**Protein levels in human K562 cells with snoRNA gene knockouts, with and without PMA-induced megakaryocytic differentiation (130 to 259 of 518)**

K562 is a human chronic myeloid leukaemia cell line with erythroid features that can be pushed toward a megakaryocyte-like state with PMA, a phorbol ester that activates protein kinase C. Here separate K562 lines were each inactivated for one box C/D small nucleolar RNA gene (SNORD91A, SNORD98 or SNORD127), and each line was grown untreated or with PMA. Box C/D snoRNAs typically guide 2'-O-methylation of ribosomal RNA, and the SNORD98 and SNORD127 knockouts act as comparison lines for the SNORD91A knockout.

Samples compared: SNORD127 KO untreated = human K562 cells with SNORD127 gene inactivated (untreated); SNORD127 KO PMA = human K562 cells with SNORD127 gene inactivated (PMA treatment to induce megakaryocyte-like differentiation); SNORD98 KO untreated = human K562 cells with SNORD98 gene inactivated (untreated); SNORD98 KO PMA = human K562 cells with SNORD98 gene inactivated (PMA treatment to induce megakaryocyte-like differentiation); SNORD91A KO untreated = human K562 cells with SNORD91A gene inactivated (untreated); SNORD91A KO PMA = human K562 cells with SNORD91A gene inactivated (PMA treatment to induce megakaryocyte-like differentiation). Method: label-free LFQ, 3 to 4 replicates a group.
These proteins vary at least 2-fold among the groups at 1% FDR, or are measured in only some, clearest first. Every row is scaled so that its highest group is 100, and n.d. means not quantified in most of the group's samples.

gene	accession	SNORD127 KO untreated	SNORD127 KO PMA	SNORD98 KO untreated	SNORD98 KO PMA	SNORD91A KO untreated	SNORD91A KO PMA
NDC80	O14777	67	26	70	35	100	34
SNCG	O76070	30	55	30	46	40	100
SEC23A	Q15436	51	89	49	100	36	92
ENDOD1	O94919	52	75	32	74	47	100
PNO1	Q9NRX1	90	43	88	38	100	34
CMIP	Q8IY22	36	100	42	83	43	95
PYGL	P06737	39	100	45	87	42	88
CLUH	A0A494C0R8	100	50	94	47	94	43
HP1BP3	Q5SSJ5	47	92	43	83	48	100
KIF23	Q02241	87	43	85	42	100	40
IDH3G	P51553	41	100	40	84	48	76
FANCI	Q9NVI1	98	40	95	35	100	35
SQLE	Q14534	50	75	35	64	51	100
CMAS	Q8NFW8	46	72	48	58	63	100
GEMIN4	P57678	100	45	95	47	91	42
GNS	P15586	39	82	40	77	40	100
ACADSB	P45954	48	93	38	86	52	100
PTPRC	P08575	72	57	57	41	99	100
MAGED2	Q9UNF1	50	100	52	85	43	92
KIAA0513	O60268	n.d.	54	n.d.	51	32	100
ALDOC	P09972	46	86	45	100	39	79
IMPDH1	P20839	99	63	100	71	77	42
TK1	P04183	73	50	76	38	100	38
CPPED1	Q9BRF8	49	94	53	100	51	94
CHAF1B	Q13112	100	44	74	36	80	37
SLC39A7	Q92504	14	51	30	89	35	100
H1-10	Q92522	42	89	50	92	51	100
FLNC	Q14315	44	92	41	68	49	100
UQCRC2	P22695	53	99	50	97	56	100
FLOT2	Q14254	46	78	47	73	51	100
SRPK1	Q96SB4	100	46	87	48	83	43
UBAP2	Q5T6F2	100	34	78	40	89	38
FLOT1	O75955	51	94	48	84	59	100
EIF3B	P55884	100	51	85	49	85	50
SDHA	P31040	53	97	48	90	47	100
ARAP3	Q8WWN8	26	91	24	100	27	57
NHERF1	O14745	100	39	83	47	94	47
ETFA	P13804	50	100	51	89	48	92
STAT2	P52630	39	72	47	67	46	100
FDFT1	P37268	99	59	93	46	100	36
FAM210B	Q96KR6	29	100	33	72	31	92
TPX2	Q9ULW0	88	54	91	50	100	45
PROS1	P07225	37	72	31	69	24	100
MECR	Q9BV79	37	94	52	82	38	100
CPT2	P23786	50	100	51	80	52	95
CCS	O14618	44	94	50	84	44	100
UQCRC1	P31930	51	100	49	92	53	97
DDX20	Q9UHI6	100	51	85	49	87	41
NDUFA11	Q86Y39	48	99	44	85	44	100
MAGEB1	P43366	89	95	100	97	45	57
PRMT3	O60678	99	55	100	58	76	42
PPAT	Q06203	100	45	92	54	82	43
LYN	P07948	91	43	100	58	77	66
USP10	Q14694	100	56	93	56	83	47
SLC25A24	Q6NUK1	49	86	47	82	52	100
HK2	P52789	100	50	95	69	90	45
CCNB1	P14635	65	39	64	32	100	28
PHGDH	O43175	48	89	58	100	50	96
DHX37	Q8IY37	84	40	79	45	100	45
DPP7	Q9UHL4	42	86	52	74	48	100
BAZ1A	Q9NRL2	100	48	82	45	84	52
PPA1	Q15181	100	52	96	52	83	50
DHFR	P00374	100	73	81	45	86	38
UBE2O	Q9C0C9	100	44	88	55	82	46
POLD1	P28340	100	63	97	55	84	50
THUMPD3	Q9BV44	99	51	100	59	80	46
POLE	Q07864	95	n.d.	100	35	97	41
SLC25A11	Q02978	49	100	50	79	52	98
MT-ND5	P03915	41	100	38	67	45	83
POLA1	P09884	100	57	78	43	88	55
ABHD10	Q9NUJ1	36	73	45	74	54	100
RIOK1	Q9BRS2	99	32	100	47	80	34
DDX21	Q9NR30	100	50	85	54	84	49
RHOG	P84095	100	71	86	79	55	47
YBX3	P16989	100	42	86	54	83	39
MAN2B1	O00754	35	72	36	49	35	100
ZYX	Q15942	47	96	55	100	47	75
BYSL	Q13895	86	45	83	39	100	41
NCAPG	Q9BPX3	89	45	95	47	100	46
MAD2L1	Q13257	86	56	92	67	100	45
MACROD1	Q9BQ69	37	100	47	88	35	69
RBM3	P98179	100	52	73	44	77	37
CALB1	P05937	30	50	21	43	71	100
MFGE8	Q08431	43	95	40	64	37	100
PTGS1	P23219	n.d.	100	n.d.	44	n.d.	32
ECI1	P42126	42	90	48	100	45	87
LSR	Q86X29	100	45	61	n.d.	82	34
GATD3	P0DPI2	49	96	50	89	48	100
NCAPD2	Q15021	94	50	91	50	100	50
WDHD1	O75717	100	47	84	46	84	46
SLC38A5	Q8WUX1	75	33	75	32	100	32
CAT	P04040	100	52	84	49	69	51
ABCB6	Q9NP58	45	56	40	54	53	100
ELAC2	Q9BQ52	91	50	92	52	100	48
PLEC	Q15149	40	78	37	63	53	100
PPOX	P50336	48	64	45	63	53	100
PPIL2	Q13356	100	53	75	46	82	49
RACGAP1	Q9H0H5	94	35	91	36	100	39
POLD2	P49005	100	54	96	57	81	44
UMPS	P11172	85	46	100	52	85	52
M0QYT0	M0QYT0	19	100	38	92	35	79
IPO4	Q8TEX9	88	45	100	56	89	45
EML2	O95834	62	85	63	100	46	78
CNST	Q6PJW8	24	68	28	37	35	100
STOM	P27105	47	100	44	61	40	79
SH3BGRL	O75368	41	87	42	75	43	100
RRM2	P31350	83	66	79	47	100	45
FADS1	O60427	100	51	63	44	76	47
TRPV2	Q9Y5S1	60	94	65	100	48	82
SUN2	Q9UH99	49	100	55	96	59	92
GUSB	P08236	55	100	55	93	49	98
TRIP6	Q15654	100	51	98	68	65	44
PLCD1	P51178	100	69	91	59	77	36
ARHGAP6	O43182	51	100	47	96	54	96
EHD2	Q9NZN4	51	100	38	66	38	81
PTPN7	P35236	59	86	50	100	34	67
YPEL5	P62699	48	100	38	55	43	93
NDUFA12	Q9UI09	48	100	46	89	56	97
TP53BP1	Q12888	57	100	56	94	49	97
SLC25A20	O43772	60	100	56	94	48	94
APOOL	Q6UXV4	51	100	50	76	43	74
HCLS1	P14317	57	100	54	93	40	97
EEF2K	O00418	100	55	99	51	79	44
UQCRFS1/UQCRFS1P1	P47985	55	92	54	100	50	96
CTSD	P07339	63	100	56	83	49	84
ACSF3	Q4G176	35	75	40	76	44	100
CHAF1A	Q13111	100	64	81	45	89	39
TTK	P33981	96	43	97	33	100	n.d.
LAMTOR3	Q9UHA4	55	97	49	83	51	100
LYPLA2	O95372	31	89	50	87	67	100